Protein levels in human healthy and leukemic CD34+ blood progenitors and cultured mesenchymal stem cells (rows 1–119 of 1917)

Proteins were measured by label-free mass spectrometry in CD34+ stem and progenitor cells from healthy donors' mobilized peripheral blood and in leukemic cells from acute myeloid leukemia (AML) patients. The AML cells were CD34+ cells or, for NPM1-mutated cases with few CD34+ cells, the mononuclear cell fraction. Primary mesenchymal stem cells, adherent stromal cells grown in culture, were included under normal oxygen and under hypoxia. The study was about metabolic differences between AML subtypes, notably the glycolytic gatekeeper PDK1, which shuts off pyruvate entry into the TCA cycle.

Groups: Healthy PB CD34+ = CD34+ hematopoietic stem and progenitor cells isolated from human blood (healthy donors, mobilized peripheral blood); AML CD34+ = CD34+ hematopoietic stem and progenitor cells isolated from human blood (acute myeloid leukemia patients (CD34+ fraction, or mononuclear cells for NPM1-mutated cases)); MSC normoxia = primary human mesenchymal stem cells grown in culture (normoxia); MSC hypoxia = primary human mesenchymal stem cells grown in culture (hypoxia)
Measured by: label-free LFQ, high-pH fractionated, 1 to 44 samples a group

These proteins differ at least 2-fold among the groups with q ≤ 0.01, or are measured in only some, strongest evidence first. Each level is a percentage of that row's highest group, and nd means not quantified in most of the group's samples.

FERMT2 – Fermitin family homolog 2	Healthy PB CD34+ = nd, AML CD34+ = <1, MSC normoxia = 100, MSC hypoxia = 33
MAP1B – Microtubule-associated protein 1B	Healthy PB CD34+ = nd, AML CD34+ = <1, MSC normoxia = 100, MSC hypoxia = 39
AKAP12 – A-kinase anchor protein 12	Healthy PB CD34+ = 1, AML CD34+ = <1, MSC normoxia = 100, MSC hypoxia = 35
PLOD2 – Procollagen-lysine,2-oxoglutarate 5-dioxygenase 2	Healthy PB CD34+ = <1, AML CD34+ = <1, MSC normoxia = 100, MSC hypoxia = 66
CAVIN1 – Caveolae-associated protein 1	Healthy PB CD34+ = <1, AML CD34+ = <1, MSC normoxia = 57, MSC hypoxia = 100
LMO7 – LIM domain only protein 7	Healthy PB CD34+ = <1, AML CD34+ = <1, MSC normoxia = 100, MSC hypoxia = 80
MYO1C – Unconventional myosin-Ic	Healthy PB CD34+ = <1, AML CD34+ = <1, MSC normoxia = 100, MSC hypoxia = 86
RAI14 – Ankycorbin	Healthy PB CD34+ = <1, AML CD34+ = <1, MSC normoxia = 100, MSC hypoxia = 91
CFL2 – Cofilin-2	Healthy PB CD34+ = <1, AML CD34+ = <1, MSC normoxia = 34, MSC hypoxia = 100
NNMT – Nicotinamide N-methyltransferase	Healthy PB CD34+ = nd, AML CD34+ = <1, MSC normoxia = 100, MSC hypoxia = 53
ARHGDIB – Rho GDP-dissociation inhibitor 2	Healthy PB CD34+ = 100, AML CD34+ = 91, MSC normoxia = 1, MSC hypoxia = 4
CNN3 – Calponin-3	Healthy PB CD34+ = <1, AML CD34+ = <1, MSC normoxia = 77, MSC hypoxia = 100
VAMP8 – Vesicle-associated membrane protein 8	Healthy PB CD34+ = 69, AML CD34+ = 100, MSC normoxia = 1, MSC hypoxia = 8
PAPSS2 – Bifunctional 3'-phosphoadenosine 5'-phosphosulfate synthase 2	Healthy PB CD34+ = <1, AML CD34+ = <1, MSC normoxia = 100, MSC hypoxia = 77
MYO6 – Unconventional myosin-VI	Healthy PB CD34+ = nd, AML CD34+ = <1, MSC normoxia = 100, MSC hypoxia = 43
COL12A1 – Collagen alpha-1(XII) chain	Healthy PB CD34+ = nd, AML CD34+ = <1, MSC normoxia = 83, MSC hypoxia = 100
ASNS – Asparagine synthetase [glutamine-hydrolyzing]	Healthy PB CD34+ = nd, AML CD34+ = <1, MSC normoxia = 100, MSC hypoxia = 85
HCLS1 – Hematopoietic lineage cell-specific protein	Healthy PB CD34+ = 78, AML CD34+ = 100, MSC normoxia = 2, MSC hypoxia = 8
CORO1A – Coronin-1A	Healthy PB CD34+ = 57, AML CD34+ = 100, MSC normoxia = 3, MSC hypoxia = 2
BAG3 – BAG family molecular chaperone regulator 3	Healthy PB CD34+ = 2, AML CD34+ = <1, MSC normoxia = 100, MSC hypoxia = 38
WAS – Actin nucleation-promoting factor WAS	Healthy PB CD34+ = 87, AML CD34+ = 100, MSC normoxia = 3, MSC hypoxia = 7
UGDH – UDP-glucose 6-dehydrogenase	Healthy PB CD34+ = 5, AML CD34+ = 3, MSC normoxia = 100, MSC hypoxia = 92
TPM2 – Tropomyosin beta chain	Healthy PB CD34+ = nd, AML CD34+ = <1, MSC normoxia = 100, MSC hypoxia = 38
PLCB4 – 1-phosphatidylinositol 4,5-bisphosphate phosphodiesterase beta-4	Healthy PB CD34+ = <1, AML CD34+ = <1, MSC normoxia = 100, MSC hypoxia = 46
CTNNB1 – Catenin beta-1	Healthy PB CD34+ = <1, AML CD34+ = <1, MSC normoxia = 53, MSC hypoxia = 100
GCA – Grancalcin	Healthy PB CD34+ = 100, AML CD34+ = 46, MSC normoxia = <1, MSC hypoxia = 3
NUP210 – Nuclear pore membrane glycoprotein 210	Healthy PB CD34+ = 77, AML CD34+ = 100, MSC normoxia = 3, MSC hypoxia = 6
DSP – Desmoplakin	Healthy PB CD34+ = 2, AML CD34+ = <1, MSC normoxia = 91, MSC hypoxia = 100
ACAP1 – Arf-GAP with coiled-coil, ANK repeat and PH domain-containing protein 1	Healthy PB CD34+ = 100, AML CD34+ = 99, MSC normoxia = 2, MSC hypoxia = 15
FLNC – Filamin-C	Healthy PB CD34+ = <1, AML CD34+ = <1, MSC normoxia = 85, MSC hypoxia = 100
ACSL5 – Long-chain-fatty-acid--CoA ligase 5	Healthy PB CD34+ = 75, AML CD34+ = 100, MSC normoxia = 5, MSC hypoxia = 3
ALDH1L2 – Mitochondrial 10-formyltetrahydrofolate dehydrogenase	Healthy PB CD34+ = nd, AML CD34+ = <1, MSC normoxia = 100, MSC hypoxia = 34
PDK3 – [Pyruvate dehydrogenase (acetyl-transferring)] kinase isozyme 3, mitochondrial	Healthy PB CD34+ = 70, AML CD34+ = 100, MSC normoxia = 3, MSC hypoxia = 18
ARHGAP25 – Rho GTPase-activating protein 25	Healthy PB CD34+ = 62, AML CD34+ = 100, MSC normoxia = 5, MSC hypoxia = 4
STXBP1 – Syntaxin-binding protein 1	Healthy PB CD34+ = 2, AML CD34+ = <1, MSC normoxia = 27, MSC hypoxia = 100
PALLD – Palladin	Healthy PB CD34+ = nd, AML CD34+ = <1, MSC normoxia = 100, MSC hypoxia = 22
RCSD1 – CapZ-interacting protein	Healthy PB CD34+ = 78, AML CD34+ = 100, MSC normoxia = 3, MSC hypoxia = 5
CTTN – Src substrate cortactin	Healthy PB CD34+ = nd, AML CD34+ = <1, MSC normoxia = 73, MSC hypoxia = 100
PLIN2 – Perilipin-2	Healthy PB CD34+ = nd, AML CD34+ = <1, MSC normoxia = 36, MSC hypoxia = 100
A2M – Alpha-2-macroglobulin	Healthy PB CD34+ = <1, AML CD34+ = <1, MSC normoxia = 41, MSC hypoxia = 100
COL6A2 – Collagen alpha-2(VI) chain	Healthy PB CD34+ = nd, AML CD34+ = <1, MSC normoxia = 25, MSC hypoxia = 100
LCP1 – Plastin-2	Healthy PB CD34+ = 100, AML CD34+ = 64, MSC normoxia = 4, MSC hypoxia = 4
CTSS – Cathepsin S	Healthy PB CD34+ = 100, AML CD34+ = 35, MSC normoxia = <1, MSC hypoxia = 3
NES – Nestin	Healthy PB CD34+ = nd, AML CD34+ = <1, MSC normoxia = 100, MSC hypoxia = 34
FKBP10 – Peptidyl-prolyl cis-trans isomerase FKBP10	Healthy PB CD34+ = nd, AML CD34+ = <1, MSC normoxia = 100, MSC hypoxia = 50
DOCK2 – Dedicator of cytokinesis protein 2	Healthy PB CD34+ = 100, AML CD34+ = 76, MSC normoxia = 4, MSC hypoxia = 10
VAV1 – Proto-oncogene vav	Healthy PB CD34+ = 100, AML CD34+ = 79, MSC normoxia = 5, MSC hypoxia = 4
CALD1 – Caldesmon	Healthy PB CD34+ = <1, AML CD34+ = <1, MSC normoxia = 100, MSC hypoxia = 36
PTPN6 – Tyrosine-protein phosphatase non-receptor type 6	Healthy PB CD34+ = 72, AML CD34+ = 100, MSC normoxia = 6, MSC hypoxia = 4
LGALS9 – Galectin-9	Healthy PB CD34+ = 71, AML CD34+ = 100, MSC normoxia = 2, MSC hypoxia = nd
LCP2 – Lymphocyte cytosolic protein 2	Healthy PB CD34+ = 90, AML CD34+ = 100, MSC normoxia = 2, MSC hypoxia = 15
PTPRC – Receptor-type tyrosine-protein phosphatase C	Healthy PB CD34+ = 100, AML CD34+ = 59, MSC normoxia = 2, MSC hypoxia = 1
UAP1 – UDP-N-acetylhexosamine pyrophosphorylase	Healthy PB CD34+ = 6, AML CD34+ = 3, MSC normoxia = 85, MSC hypoxia = 100
ARHGAP45 – Rho GTPase-activating protein 45	Healthy PB CD34+ = 77, AML CD34+ = 100, MSC normoxia = 5, MSC hypoxia = 9
ARHGAP15 – Rho GTPase-activating protein 15	Healthy PB CD34+ = 82, AML CD34+ = 100, MSC normoxia = 21, MSC hypoxia = 4
PAWR – PRKC apoptosis WT1 regulator protein	Healthy PB CD34+ = 1, AML CD34+ = <1, MSC normoxia = 60, MSC hypoxia = 100
CDC42BPA – Serine/threonine-protein kinase MRCK alpha	Healthy PB CD34+ = nd, AML CD34+ = <1, MSC normoxia = 84, MSC hypoxia = 100
TWF1 – Twinfilin-1	Healthy PB CD34+ = 4, AML CD34+ = 3, MSC normoxia = 100, MSC hypoxia = 76
BDH1 – D-beta-hydroxybutyrate dehydrogenase, mitochondrial	Healthy PB CD34+ = 65, AML CD34+ = 100, MSC normoxia = 3, MSC hypoxia = 24
ACSS1 – Acetyl-coenzyme A synthetase 2-like, mitochondrial	Healthy PB CD34+ = 100, AML CD34+ = 96, MSC normoxia = 5, MSC hypoxia = 4
SYK – Tyrosine-protein kinase SYK	Healthy PB CD34+ = 100, AML CD34+ = 65, MSC normoxia = 12, MSC hypoxia = 3
COQ5 – 2-methoxy-6-polyprenyl-1,4-benzoquinol methylase, mitochondrial	Healthy PB CD34+ = 80, AML CD34+ = 100, MSC normoxia = 6, MSC hypoxia = 5
HSPG2 – Basement membrane-specific heparan sulfate proteoglycan core protein	Healthy PB CD34+ = nd, AML CD34+ = <1, MSC normoxia = 58, MSC hypoxia = 100
DEF6 – Differentially expressed in FDCP 6 homolog	Healthy PB CD34+ = 100, AML CD34+ = 88, MSC normoxia = 4, MSC hypoxia = 13
RASAL3 – RAS protein activator like-3	Healthy PB CD34+ = 100, AML CD34+ = 98, MSC normoxia = 3, MSC hypoxia = 45
TPM1 – Tropomyosin alpha-1 chain	Healthy PB CD34+ = <1, AML CD34+ = <1, MSC normoxia = 100, MSC hypoxia = 75
MYH10 – Myosin-10	Healthy PB CD34+ = 63, AML CD34+ = 2, MSC normoxia = 87, MSC hypoxia = 100
TBXAS1 – Thromboxane-A synthase	Healthy PB CD34+ = 59, AML CD34+ = 100, MSC normoxia = 5, MSC hypoxia = 1
LIMA1 – LIM domain and actin-binding protein 1	Healthy PB CD34+ = 5, AML CD34+ = 5, MSC normoxia = 80, MSC hypoxia = 100
MICAL2 – [F-actin]-monooxygenase MICAL2	Healthy PB CD34+ = nd, AML CD34+ = <1, MSC normoxia = 67, MSC hypoxia = 100
PFKM – ATP-dependent 6-phosphofructokinase, muscle type	Healthy PB CD34+ = 16, AML CD34+ = 2, MSC normoxia = 50, MSC hypoxia = 100
PGM3 – Phosphoacetylglucosamine mutase	Healthy PB CD34+ = 6, AML CD34+ = 4, MSC normoxia = 100, MSC hypoxia = 62
NMT2 – Glycylpeptide N-tetradecanoyltransferase 2	Healthy PB CD34+ = 2, AML CD34+ = <1, MSC normoxia = 33, MSC hypoxia = 100
PLCB2 – 1-phosphatidylinositol 4,5-bisphosphate phosphodiesterase beta-2	Healthy PB CD34+ = 70, AML CD34+ = 100, MSC normoxia = 3, MSC hypoxia = 6
CLIC4 – Chloride intracellular channel protein 4	Healthy PB CD34+ = 6, AML CD34+ = 5, MSC normoxia = 100, MSC hypoxia = 98
PDLIM5 – PDZ and LIM domain protein 5	Healthy PB CD34+ = 5, AML CD34+ = 3, MSC normoxia = 100, MSC hypoxia = 84
PLCD1 – 1-phosphatidylinositol 4,5-bisphosphate phosphodiesterase delta-1	Healthy PB CD34+ = 6, AML CD34+ = 2, MSC normoxia = 100, MSC hypoxia = 80
HDLBP – Vigilin	Healthy PB CD34+ = 11, AML CD34+ = 10, MSC normoxia = 100, MSC hypoxia = 76
TNKS1BP1 – 182 kDa tankyrase-1-binding protein	Healthy PB CD34+ = 3, AML CD34+ = 3, MSC normoxia = 100, MSC hypoxia = 87
RIN1 – Ras and Rab interactor 1	Healthy PB CD34+ = 2, AML CD34+ = 1, MSC normoxia = 100, MSC hypoxia = 22
FMNL1 – Formin-like protein 1	Healthy PB CD34+ = 92, AML CD34+ = 100, MSC normoxia = 4, MSC hypoxia = 14
MYO1G – Unconventional myosin-Ig	Healthy PB CD34+ = 100, AML CD34+ = 93, MSC normoxia = 4, MSC hypoxia = 6
NIBAN2 – Protein Niban 2	Healthy PB CD34+ = 4, AML CD34+ = 1, MSC normoxia = 84, MSC hypoxia = 100
APPL2 – DCC-interacting protein 13-beta	Healthy PB CD34+ = 4, AML CD34+ = 2, MSC normoxia = 65, MSC hypoxia = 100
RAB3D – Ras-related protein Rab-3D	Healthy PB CD34+ = 100, AML CD34+ = 39, MSC normoxia = <1, MSC hypoxia = 26
PARVG – Gamma-parvin	Healthy PB CD34+ = 100, AML CD34+ = 77, MSC normoxia = 5, MSC hypoxia = 10
NDUFB3 – NADH dehydrogenase [ubiquinone] 1 beta subcomplex subunit 3	Healthy PB CD34+ = 79, AML CD34+ = 100, MSC normoxia = 30, MSC hypoxia = 6
GOPC – Golgi-associated PDZ and coiled-coil motif-containing protein	Healthy PB CD34+ = 7, AML CD34+ = 11, MSC normoxia = 100, MSC hypoxia = 90
DNAJB4 – DnaJ homolog subfamily B member 4	Healthy PB CD34+ = 3, AML CD34+ = 2, MSC normoxia = 100, MSC hypoxia = 96
TRIP10 – Cdc42-interacting protein 4	Healthy PB CD34+ = 3, AML CD34+ = 2, MSC normoxia = 95, MSC hypoxia = 100
TRIM3 – Tripartite motif-containing protein 3	Healthy PB CD34+ = 3, AML CD34+ = 1, MSC normoxia = 29, MSC hypoxia = 100
ACADS – Short-chain specific acyl-CoA dehydrogenase, mitochondrial	Healthy PB CD34+ = 89, AML CD34+ = 100, MSC normoxia = 10, MSC hypoxia = 4
GARS1 – Glycine--tRNA ligase	Healthy PB CD34+ = 13, AML CD34+ = 8, MSC normoxia = 100, MSC hypoxia = 69
CALU – Calumenin	Healthy PB CD34+ = 4, AML CD34+ = 5, MSC normoxia = 100, MSC hypoxia = 86
ACTC1/ACTA1/ACTG2 – Actin, alpha cardiac muscle 1	Healthy PB CD34+ = 8, AML CD34+ = 4, MSC normoxia = 100, MSC hypoxia = 80
GMFG – Glia maturation factor gamma	Healthy PB CD34+ = 100, AML CD34+ = 99, MSC normoxia = 7, MSC hypoxia = 22
SERPINH1 – Serpin H1	Healthy PB CD34+ = 1, AML CD34+ = 1, MSC normoxia = 62, MSC hypoxia = 100
ELMO1 – Engulfment and cell motility protein 1	Healthy PB CD34+ = 100, AML CD34+ = 97, MSC normoxia = 8, MSC hypoxia = 15
TRIOBP – TRIO and F-actin-binding protein	Healthy PB CD34+ = 5, AML CD34+ = 4, MSC normoxia = 80, MSC hypoxia = 100
WDFY4 – WD repeat- and FYVE domain-containing protein 4	Healthy PB CD34+ = 60, AML CD34+ = 100, MSC normoxia = 14, MSC hypoxia = 4
TRAF3IP3 – TRAF3-interacting JNK-activating modulator	Healthy PB CD34+ = 60, AML CD34+ = 100, MSC normoxia = 9, MSC hypoxia = 12
KCNAB2 – Voltage-gated potassium channel subunit beta-2	Healthy PB CD34+ = 100, AML CD34+ = 69, MSC normoxia = 4, MSC hypoxia = 5
SRR – Serine racemase	Healthy PB CD34+ = 3, AML CD34+ = 1, MSC normoxia = 96, MSC hypoxia = 100
C4B – Complement C4-B	Healthy PB CD34+ = 1, AML CD34+ = nd, MSC normoxia = 34, MSC hypoxia = 100
NCKAP1 – Nck-associated protein 1	Healthy PB CD34+ = nd, AML CD34+ = 1, MSC normoxia = 100, MSC hypoxia = 42
PDLIM7 – PDZ and LIM domain protein 7	Healthy PB CD34+ = 4, AML CD34+ = 5, MSC normoxia = 100, MSC hypoxia = 82
MYLK – Myosin light chain kinase, smooth muscle	Healthy PB CD34+ = 3, AML CD34+ = 2, MSC normoxia = 88, MSC hypoxia = 100
GK/GK3 – Glycerol kinase	Healthy PB CD34+ = 100, AML CD34+ = 66, MSC normoxia = 6, MSC hypoxia = 14
CKAP4 – Cytoskeleton-associated protein 4	Healthy PB CD34+ = 6, AML CD34+ = <1, MSC normoxia = 44, MSC hypoxia = 100
CTNNA1 – Catenin alpha-1	Healthy PB CD34+ = 6, AML CD34+ = 4, MSC normoxia = 80, MSC hypoxia = 100
MYO1E – Unconventional myosin-Ie	Healthy PB CD34+ = 7, AML CD34+ = 2, MSC normoxia = 100, MSC hypoxia = 66
SIPA1L3 – Signal-induced proliferation-associated 1-like protein 3	Healthy PB CD34+ = nd, AML CD34+ = 2, MSC normoxia = 85, MSC hypoxia = 100
PIK3R1 – Phosphatidylinositol 3-kinase regulatory subunit alpha	Healthy PB CD34+ = 79, AML CD34+ = 100, MSC normoxia = 13, MSC hypoxia = 10
IL18 – Interleukin-18	Healthy PB CD34+ = 61, AML CD34+ = 100, MSC normoxia = 5, MSC hypoxia = 5
NAPRT – Nicotinate phosphoribosyltransferase	Healthy PB CD34+ = 100, AML CD34+ = 96, MSC normoxia = 4, MSC hypoxia = 22
IKZF1 – DNA-binding protein Ikaros	Healthy PB CD34+ = 85, AML CD34+ = 100, MSC normoxia = 7, MSC hypoxia = 13
NFATC2 – Nuclear factor of activated T-cells, cytoplasmic 2	Healthy PB CD34+ = 100, AML CD34+ = 56, MSC normoxia = 2, MSC hypoxia = 19
AGAP2 – Arf-GAP with GTPase, ANK repeat and PH domain-containing protein 2	Healthy PB CD34+ = 100, AML CD34+ = 76, MSC normoxia = 4, MSC hypoxia = 12
PHLDB1 – Pleckstrin homology-like domain family B member 1	Healthy PB CD34+ = nd, AML CD34+ = 1, MSC normoxia = 100, MSC hypoxia = 47

The proteins at the top separate the two lineages. Adhesion, cytoskeletal and matrix proteins such as fermitin-2, caveolae-associated protein 1, collagen XII, PLOD2, calponin-3 and desmoplakin are high in the mesenchymal cells and barely seen in the blood cells, while hematopoietic proteins such as RhoGDI2 (ARHGDIB), coronin-1A, HCLS1 and WAS show the reverse. Each oxygen condition of the mesenchymal stem cells is a single cultured sample. The AML group's 44 samples come from 42 patients, so a few are repeats from the same individuals, and the group mixes CD34+ cells with mononuclear cells from NPM1-mutated cases.